Membrane proteins of human Caco-2, PNT2 and SKBR3 cell lines (1 to 149 of 896)

Membrane protein extracts were prepared from three human cell lines: Caco-2 colorectal adenocarcinoma cells differentiated toward an enterocyte-like state, PNT2 immortalized prostate epithelial cells, and SKBR3 breast cancer cells. The samples come from a proximity labeling method in which an antibody carrying an Fe(III) chelate binds a surface protein and, with hydrogen peroxide, oxidizes nearby proteins. Here all labeling, control and treatment conditions within each cell line are combined, so the profile compares the membrane proteomes of the three lines.

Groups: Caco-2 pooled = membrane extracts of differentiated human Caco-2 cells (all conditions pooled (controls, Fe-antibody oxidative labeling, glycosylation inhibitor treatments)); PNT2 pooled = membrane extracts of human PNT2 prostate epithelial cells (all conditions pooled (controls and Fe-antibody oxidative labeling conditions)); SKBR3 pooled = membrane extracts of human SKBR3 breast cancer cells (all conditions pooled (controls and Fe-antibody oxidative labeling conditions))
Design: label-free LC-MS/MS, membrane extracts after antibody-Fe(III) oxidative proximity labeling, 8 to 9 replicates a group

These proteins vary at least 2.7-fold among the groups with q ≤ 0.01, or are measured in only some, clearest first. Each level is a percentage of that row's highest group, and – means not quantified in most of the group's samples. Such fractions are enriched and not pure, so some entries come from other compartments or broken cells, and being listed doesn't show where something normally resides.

Solute carrier family 2, facilitated glucose transporter member 3 (SLC2A3)  Caco-2 pooled = 100, PNT2 pooled = 2, SKBR3 pooled = –
Catenin alpha-1 (CTNNA1)  Caco-2 pooled = 100, PNT2 pooled = 45, SKBR3 pooled = 3
Myoferlin (MYOF)  Caco-2 pooled = 70, PNT2 pooled = 100, SKBR3 pooled = 5
Unconventional myosin-Ib (MYO1B)  Caco-2 pooled = 60, PNT2 pooled = 100, SKBR3 pooled = 3
E3 ubiquitin-protein ligase RNF213 (RNF213)  Caco-2 pooled = 3, PNT2 pooled = 17, SKBR3 pooled = 100
Receptor tyrosine-protein kinase erbB-2 (ERBB2)  Caco-2 pooled = 12, PNT2 pooled = 6, SKBR3 pooled = 100
Electron transfer flavoprotein subunit alpha, mitochondrial (ETFA)  Caco-2 pooled = 100, PNT2 pooled = 3, SKBR3 pooled = 10
Serpin H1 (SERPINH1)  Caco-2 pooled = 100, PNT2 pooled = 34, SKBR3 pooled = 6
Fatty acid synthase (FASN)  Caco-2 pooled = 4, PNT2 pooled = 21, SKBR3 pooled = 100
Hexokinase-1 (HK1)  Caco-2 pooled = 4, PNT2 pooled = 18, SKBR3 pooled = 100
Epidermal growth factor receptor (EGFR)  Caco-2 pooled = 33, PNT2 pooled = 100, SKBR3 pooled = 7
Long-chain fatty acid transport protein 2 (SLC27A2)  Caco-2 pooled = 100, PNT2 pooled = 10, SKBR3 pooled = 3
Integrin alpha-2 (ITGA2)  Caco-2 pooled = 76, PNT2 pooled = 100, SKBR3 pooled = 6
Band 4.1-like protein 1 (EPB41L1)  Caco-2 pooled = 93, PNT2 pooled = 6, SKBR3 pooled = 100
Amyloid beta precursor like protein 2 (APLP2)  Caco-2 pooled = 100, PNT2 pooled = 4, SKBR3 pooled = 5
Regulator of chromosome condensation (RCC1)  Caco-2 pooled = 4, PNT2 pooled = 77, SKBR3 pooled = 100
Dihydrolipoyllysine-residue acetyltransferase component of pyruvate dehydrogenase complex, mitochondrial (DLAT)  Caco-2 pooled = 100, PNT2 pooled = 5, SKBR3 pooled = 49
Protein FAM83H (FAM83H)  Caco-2 pooled = 5, PNT2 pooled = 100, SKBR3 pooled = 60
Estradiol 17-beta-dehydrogenase 11 (HSD17B11)  Caco-2 pooled = 100, PNT2 pooled = 4, SKBR3 pooled = –
5'-nucleotidase (NT5E)  Caco-2 pooled = 20, PNT2 pooled = 100, SKBR3 pooled = 4
Spectrin beta chain, non-erythrocytic 1 (SPTBN1)  Caco-2 pooled = 100, PNT2 pooled = 21, SKBR3 pooled = 8
Spectrin alpha chain, non-erythrocytic 1 (SPTAN1)  Caco-2 pooled = 100, PNT2 pooled = 11, SKBR3 pooled = 7
Unconventional myosin-Id (MYO1D)  Caco-2 pooled = 100, PNT2 pooled = 15, SKBR3 pooled = 9
Sulfate transporter (SLC26A2)  Caco-2 pooled = 100, PNT2 pooled = 9, SKBR3 pooled = –
Solute carrier family 2, facilitated glucose transporter member 1 (SLC2A1)  Caco-2 pooled = 100, PNT2 pooled = 13, SKBR3 pooled = 10
cAMP-dependent protein kinase type II-alpha regulatory subunit (PRKAR2A)  Caco-2 pooled = 100, PNT2 pooled = 11, SKBR3 pooled = 11
Cytochrome P450 2S1 (CYP2S1)  Caco-2 pooled = 100, PNT2 pooled = 5, SKBR3 pooled = –
Anterior gradient protein 2 homolog (AGR2)  Caco-2 pooled = 100, PNT2 pooled = 5, SKBR3 pooled = 7
Epiplakin (EPPK1)  Caco-2 pooled = 8, PNT2 pooled = 6, SKBR3 pooled = 100
Interleukin enhancer-binding factor 3 (ILF3)  Caco-2 pooled = 8, PNT2 pooled = 100, SKBR3 pooled = 82
Filamin-A (FLNA)  Caco-2 pooled = 46, PNT2 pooled = 100, SKBR3 pooled = 12
Creatine kinase U-type, mitochondrial (CKMT1A)  Caco-2 pooled = 5, PNT2 pooled = 22, SKBR3 pooled = 100
CDGSH iron-sulfur domain-containing protein 1 (CISD1)  Caco-2 pooled = 100, PNT2 pooled = 7, SKBR3 pooled = 87
Antigen peptide transporter 2 (TAP2)  Caco-2 pooled = 6, PNT2 pooled = 100, SKBR3 pooled = 41
Stomatin (STOM)  Caco-2 pooled = 100, PNT2 pooled = 6, SKBR3 pooled = 28
Acetyl-CoA acetyltransferase, mitochondrial (ACAT1)  Caco-2 pooled = 100, PNT2 pooled = 6, SKBR3 pooled = 60
Protein RRP5 homolog (PDCD11)  Caco-2 pooled = 7, PNT2 pooled = 81, SKBR3 pooled = 100
Protein unc-93 homolog B1 (UNC93B1)  Caco-2 pooled = 7, PNT2 pooled = 99, SKBR3 pooled = 100
Erlin-1 (ERLIN1)  Caco-2 pooled = 100, PNT2 pooled = 43, SKBR3 pooled = 5
ATP-dependent 6-phosphofructokinase, platelet type (PFKP)  Caco-2 pooled = 85, PNT2 pooled = 100, SKBR3 pooled = 6
Starch-binding domain-containing protein 1 (STBD1)  Caco-2 pooled = 100, PNT2 pooled = 6, SKBR3 pooled = 24
Golgi SNAP receptor complex member 2 (GOSR2)  Caco-2 pooled = 100, PNT2 pooled = 75, SKBR3 pooled = 5
Polypeptide N-acetylgalactosaminyltransferase 6 (GALNT6)  Caco-2 pooled = 39, PNT2 pooled = 6, SKBR3 pooled = 100
Dipeptidyl peptidase 4 (DPP4)  Caco-2 pooled = 100, PNT2 pooled = 8, SKBR3 pooled = –
Condensin complex subunit 1 (NCAPD2)  Caco-2 pooled = 7, PNT2 pooled = 100, SKBR3 pooled = 23
HIG1 domain family member 1A, mitochondrial (HIGD1A)  Caco-2 pooled = 100, PNT2 pooled = 19, SKBR3 pooled = 9
Glucose-6-phosphate 1-dehydrogenase (G6PD)  Caco-2 pooled = –, PNT2 pooled = 5, SKBR3 pooled = 100
Receptor expression-enhancing protein 6 (REEP6)  Caco-2 pooled = 100, PNT2 pooled = 4, SKBR3 pooled = 9
Delta-1-pyrroline-5-carboxylate synthase (ALDH18A1)  Caco-2 pooled = 100, PNT2 pooled = 13, SKBR3 pooled = 7
Enoyl-CoA hydratase, mitochondrial (ECHS1)  Caco-2 pooled = 100, PNT2 pooled = 5, SKBR3 pooled = 33
Glutamate dehydrogenase 1, mitochondrial (GLUD1)  Caco-2 pooled = 100, PNT2 pooled = 12, SKBR3 pooled = 20
Integrin beta-1 (ITGB1)  Caco-2 pooled = 53, PNT2 pooled = 100, SKBR3 pooled = 10
Myosin-10 (MYH10)  Caco-2 pooled = 32, PNT2 pooled = 100, SKBR3 pooled = 7
Double-stranded RNA-specific adenosine deaminase (ADAR)  Caco-2 pooled = 9, PNT2 pooled = 50, SKBR3 pooled = 100
ATP-citrate synthase (ACLY)  Caco-2 pooled = 9, PNT2 pooled = 95, SKBR3 pooled = 100
NADPH--cytochrome P450 reductase (POR)  Caco-2 pooled = 100, PNT2 pooled = 16, SKBR3 pooled = 99
Anoctamin-6 (ANO6)  Caco-2 pooled = 100, PNT2 pooled = 10, SKBR3 pooled = –
Neural cell adhesion molecule L1 (L1CAM)  Caco-2 pooled = –, PNT2 pooled = 100, SKBR3 pooled = 8
Small ribosomal subunit protein eS10 (RPS10)  Caco-2 pooled = 8, PNT2 pooled = 63, SKBR3 pooled = 100
Malate dehydrogenase, mitochondrial (MDH2)  Caco-2 pooled = 100, PNT2 pooled = 7, SKBR3 pooled = 65
Calpain-5 (CAPN5)  Caco-2 pooled = 100, PNT2 pooled = 6, SKBR3 pooled = –
Far upstream element-binding protein 2 (KHSRP)  Caco-2 pooled = 6, PNT2 pooled = 100, SKBR3 pooled = 49
Phenylalanine--tRNA ligase beta subunit (FARSB)  Caco-2 pooled = 8, PNT2 pooled = 91, SKBR3 pooled = 100
Chloride intracellular channel protein 1 (CLIC1)  Caco-2 pooled = 100, PNT2 pooled = 5, SKBR3 pooled = 9
Myb-binding protein 1A (MYBBP1A)  Caco-2 pooled = 12, PNT2 pooled = 100, SKBR3 pooled = 66
Tumor necrosis factor receptor superfamily member 10B (TNFRSF10B)  Caco-2 pooled = 100, PNT2 pooled = 7, SKBR3 pooled = –
Succinate--CoA ligase [ADP/GDP-forming] subunit alpha, mitochondrial (SUCLG1)  Caco-2 pooled = 100, PNT2 pooled = 4, SKBR3 pooled = 18
Desmoglein-2 (DSG2)  Caco-2 pooled = 100, PNT2 pooled = 41, SKBR3 pooled = 17
60 kDa heat shock protein, mitochondrial (HSPD1)  Caco-2 pooled = 100, PNT2 pooled = 16, SKBR3 pooled = 14
Structural maintenance of chromosomes protein 4 (SMC4)  Caco-2 pooled = 9, PNT2 pooled = 100, SKBR3 pooled = 45
2,4-dienoyl-CoA reductase [(3E)-enoyl-CoA-producing], mitochondrial (DECR1)  Caco-2 pooled = 11, PNT2 pooled = 8, SKBR3 pooled = 100
Serum paraoxonase/arylesterase 2 (PON2)  Caco-2 pooled = 100, PNT2 pooled = 15, SKBR3 pooled = 44
Prostasin (PRSS8)  Caco-2 pooled = 100, PNT2 pooled = 8, SKBR3 pooled = 27
CD166 antigen (ALCAM)  Caco-2 pooled = –, PNT2 pooled = 100, SKBR3 pooled = 7
Prostaglandin E synthase (PTGES)  Caco-2 pooled = 5, PNT2 pooled = 100, SKBR3 pooled = 37
Prolyl 4-hydroxylase subunit alpha-1 (P4HA1)  Caco-2 pooled = 100, PNT2 pooled = 6, SKBR3 pooled = 73
ATPase family AAA domain-containing protein 2 (ATAD2)  Caco-2 pooled = –, PNT2 pooled = 15, SKBR3 pooled = 100
Persulfide dioxygenase ETHE1, mitochondrial (ETHE1)  Caco-2 pooled = 100, PNT2 pooled = 6, SKBR3 pooled = –
Lysophosphatidylcholine acyltransferase 1 (LPCAT1)  Caco-2 pooled = 12, PNT2 pooled = 60, SKBR3 pooled = 100
Patatin-like phospholipase domain-containing protein 6 (PNPLA6)  Caco-2 pooled = 80, PNT2 pooled = 100, SKBR3 pooled = 6
Succinate dehydrogenase [ubiquinone] flavoprotein subunit, mitochondrial (SDHA)  Caco-2 pooled = 94, PNT2 pooled = 13, SKBR3 pooled = 100
Electrogenic aspartate/glutamate antiporter SLC25A12, mitochondrial (SLC25A12)  Caco-2 pooled = 8, PNT2 pooled = 54, SKBR3 pooled = 100
Protein S100-A10 (S100A10)  Caco-2 pooled = 100, PNT2 pooled = 37, SKBR3 pooled = 6
Band 4.1-like protein 5 (EPB41L5)  Caco-2 pooled = 100, PNT2 pooled = 10, SKBR3 pooled = 37
Transmembrane protein 245 (TMEM245)  Caco-2 pooled = 100, PNT2 pooled = 29, SKBR3 pooled = 10
Copine-3 (CPNE3)  Caco-2 pooled = 15, PNT2 pooled = 14, SKBR3 pooled = 100
Carnitine O-palmitoyltransferase 1, liver isoform (CPT1A)  Caco-2 pooled = 18, PNT2 pooled = 70, SKBR3 pooled = 100
Pyruvate dehydrogenase E1 component subunit alpha, somatic form, mitochondrial (PDHA1)  Caco-2 pooled = 100, PNT2 pooled = 12, SKBR3 pooled = 41
Ras GTPase-activating protein-binding protein 1 (G3BP1)  Caco-2 pooled = 13, PNT2 pooled = 80, SKBR3 pooled = 100
LLGL scribble cell polarity complex component 2 (LLGL2)  Caco-2 pooled = 52, PNT2 pooled = 12, SKBR3 pooled = 100
Non-selective voltage-gated ion channel VDAC1 (VDAC1)  Caco-2 pooled = 100, PNT2 pooled = 52, SKBR3 pooled = 18
3-ketoacyl-CoA thiolase, peroxisomal (ACAA1)  Caco-2 pooled = 39, PNT2 pooled = 15, SKBR3 pooled = 100
ATP-dependent RNA helicase DHX15 (DHX15)  Caco-2 pooled = 11, PNT2 pooled = 100, SKBR3 pooled = 72
Lysosome membrane protein 2 (SCARB2)  Caco-2 pooled = 100, PNT2 pooled = 28, SKBR3 pooled = 16
2-hydroxyacylsphingosine 1-beta-galactosyltransferase (UGT8)  Caco-2 pooled = 100, PNT2 pooled = –, SKBR3 pooled = 8
Hydroxyacyl-coenzyme A dehydrogenase, mitochondrial (HADH)  Caco-2 pooled = 44, PNT2 pooled = 10, SKBR3 pooled = 100
Mitochondrial carnitine/acylcarnitine carrier protein (SLC25A20)  Caco-2 pooled = 100, PNT2 pooled = 5, SKBR3 pooled = –
Plasma membrane calcium-transporting ATPase 1 (ATP2B1)  Caco-2 pooled = 100, PNT2 pooled = 34, SKBR3 pooled = 14
Poly [ADP-ribose] polymerase 1 (PARP1)  Caco-2 pooled = 11, PNT2 pooled = 42, SKBR3 pooled = 100
Endonuclease domain-containing 1 protein (ENDOD1)  Caco-2 pooled = 100, PNT2 pooled = 70, SKBR3 pooled = 11
3-hydroxyisobutyryl-CoA hydrolase, mitochondrial (HIBCH)  Caco-2 pooled = 100, PNT2 pooled = 6, SKBR3 pooled = –
Ribosomal RNA processing protein 1 homolog B (RRP1B)  Caco-2 pooled = 7, PNT2 pooled = 100, SKBR3 pooled = 54
Alkaline phosphatase, placental type (ALPP)  Caco-2 pooled = 5, PNT2 pooled = 100, SKBR3 pooled = –
Myosin-14 (MYH14)  Caco-2 pooled = 100, PNT2 pooled = 11, SKBR3 pooled = 8
Protein NDRG1 (NDRG1)  Caco-2 pooled = 100, PNT2 pooled = –, SKBR3 pooled = 5
Protein flightless-1 homolog (FLII)  Caco-2 pooled = 9, PNT2 pooled = 100, SKBR3 pooled = 51
Transketolase (TKT)  Caco-2 pooled = 10, PNT2 pooled = 100, SKBR3 pooled = 30
Eukaryotic translation initiation factor 3 subunit C-like protein (EIF3CL/EIF3C)  Caco-2 pooled = 7, PNT2 pooled = 100, SKBR3 pooled = 52
Ribosomal L1 domain-containing protein 1 (RSL1D1)  Caco-2 pooled = 10, PNT2 pooled = 87, SKBR3 pooled = 100
Heterogeneous nuclear ribonucleoprotein R (HNRNPR)  Caco-2 pooled = 16, PNT2 pooled = 73, SKBR3 pooled = 100
Hexokinase-2 (HK2)  Caco-2 pooled = 11, PNT2 pooled = 15, SKBR3 pooled = 100
Heterogeneous nuclear ribonucleoprotein Q (SYNCRIP)  Caco-2 pooled = 9, PNT2 pooled = 100, SKBR3 pooled = 35
Putative divalent cation/proton antiporter TMEM165 (TMEM165)  Caco-2 pooled = 15, PNT2 pooled = 39, SKBR3 pooled = 100
Cytochrome b5 type B (CYB5B)  Caco-2 pooled = 100, PNT2 pooled = 38, SKBR3 pooled = 17
Prosaposin (PSAP)  Caco-2 pooled = 100, PNT2 pooled = 10, SKBR3 pooled = 22
116 kDa U5 small nuclear ribonucleoprotein component (EFTUD2)  Caco-2 pooled = 9, PNT2 pooled = 100, SKBR3 pooled = 57
Annexin A2 (ANXA2)  Caco-2 pooled = 100, PNT2 pooled = 73, SKBR3 pooled = 20
Fatty acyl-CoA reductase 1 (FAR1)  Caco-2 pooled = 12, PNT2 pooled = 100, SKBR3 pooled = 78
Lysophospholipase D GDPD3 (GDPD3)  Caco-2 pooled = –, PNT2 pooled = 12, SKBR3 pooled = 100
Tripeptidyl-peptidase 1 (TPP1)  Caco-2 pooled = 100, PNT2 pooled = 9, SKBR3 pooled = 37
Junction plakoglobin (JUP)  Caco-2 pooled = 100, PNT2 pooled = 36, SKBR3 pooled = 21
Carboxypeptidase D (CPD)  Caco-2 pooled = 100, PNT2 pooled = 21, SKBR3 pooled = 60
Eukaryotic translation initiation factor 3 subunit A (EIF3A)  Caco-2 pooled = 12, PNT2 pooled = 100, SKBR3 pooled = 85
1-phosphatidylinositol 4,5-bisphosphate phosphodiesterase beta-3 (PLCB3)  Caco-2 pooled = 100, PNT2 pooled = 11, SKBR3 pooled = 39
OCIA domain-containing protein 2 (OCIAD2)  Caco-2 pooled = 13, PNT2 pooled = 100, SKBR3 pooled = 15
IgG receptor FcRn large subunit p51 (FCGRT)  Caco-2 pooled = 100, PNT2 pooled = 5, SKBR3 pooled = –
SERPINE1 mRNA-binding protein 1 (SERBP1)  Caco-2 pooled = 11, PNT2 pooled = 77, SKBR3 pooled = 100
Sarcoplasmic/endoplasmic reticulum calcium ATPase 3 (ATP2A3)  Caco-2 pooled = 14, PNT2 pooled = –, SKBR3 pooled = 100
ER membrane protein complex subunit 1 (EMC1)  Caco-2 pooled = 55, PNT2 pooled = 100, SKBR3 pooled = 21
Protein tyrosine phosphatase type IVA 1 (PTP4A1)  Caco-2 pooled = 100, PNT2 pooled = 9, SKBR3 pooled = –
Mitochondrial inner membrane m-AAA protease component AFG3L2 (AFG3L2)  Caco-2 pooled = 100, PNT2 pooled = 19, SKBR3 pooled = 59
Vesicle-fusing ATPase (NSF)  Caco-2 pooled = 19, PNT2 pooled = 80, SKBR3 pooled = 100
Exosome RNA helicase MTR4 (MTREX)  Caco-2 pooled = 13, PNT2 pooled = 100, SKBR3 pooled = 65
Trifunctional enzyme subunit alpha, mitochondrial (HADHA)  Caco-2 pooled = 100, PNT2 pooled = 23, SKBR3 pooled = 52
Syntaxin-binding protein 2 (STXBP2)  Caco-2 pooled = 100, PNT2 pooled = 7, SKBR3 pooled = –
Squalene synthase (FDFT1)  Caco-2 pooled = –, PNT2 pooled = 100, SKBR3 pooled = 12
Basal cell adhesion molecule (BCAM)  Caco-2 pooled = 100, PNT2 pooled = 18, SKBR3 pooled = 66
Ribosome-binding protein 1 (RRBP1)  Caco-2 pooled = 100, PNT2 pooled = 22, SKBR3 pooled = 76
ATP-binding cassette sub-family B member 6 (ABCB6)  Caco-2 pooled = 100, PNT2 pooled = –, SKBR3 pooled = 10
Lysophosphatidylcholine acyltransferase 2 (LPCAT2)  Caco-2 pooled = 100, PNT2 pooled = 36, SKBR3 pooled = 18
Nucleolar complex protein 4 homolog (NOC4L)  Caco-2 pooled = 16, PNT2 pooled = 100, SKBR3 pooled = 72
Large ribosomal subunit protein uL23 (RPL23A)  Caco-2 pooled = 14, PNT2 pooled = 82, SKBR3 pooled = 100
Ankyrin repeat and LEM domain-containing protein 2 (ANKLE2)  Caco-2 pooled = 14, PNT2 pooled = 100, SKBR3 pooled = 8
Proliferation-associated protein 2G4 (PA2G4)  Caco-2 pooled = 14, PNT2 pooled = 49, SKBR3 pooled = 100
Syntaxin-3 (STX3)  Caco-2 pooled = 100, PNT2 pooled = 16, SKBR3 pooled = 19
Ornithine aminotransferase, mitochondrial (OAT)  Caco-2 pooled = 100, PNT2 pooled = 14, SKBR3 pooled = 29
Heterogeneous nuclear ribonucleoproteins A2/B1 (HNRNPA2B1)  Caco-2 pooled = 19, PNT2 pooled = 100, SKBR3 pooled = 63
Dihydroxyacetone phosphate acyltransferase (GNPAT)  Caco-2 pooled = 100, PNT2 pooled = 15, SKBR3 pooled = –
Paraspeckle component 1 (PSPC1)  Caco-2 pooled = 11, PNT2 pooled = 30, SKBR3 pooled = 100

ERBB2 and fatty acid synthase peak in SKBR3, which fits this line's well-known ERBB2 amplification and lipogenic phenotype. The Caco-2 side carries intestinal epithelial proteins such as AGR2, SLC26A2, CYP2S1 and mitochondrial HMGCS2, and HMGCS2 is not detected in the other two lines. Samples were exposed to oxidizing conditions and, for Caco-2, to glycosylation inhibitors, and membrane extracts are crude fractions that also contain cytoplasmic and nuclear proteins.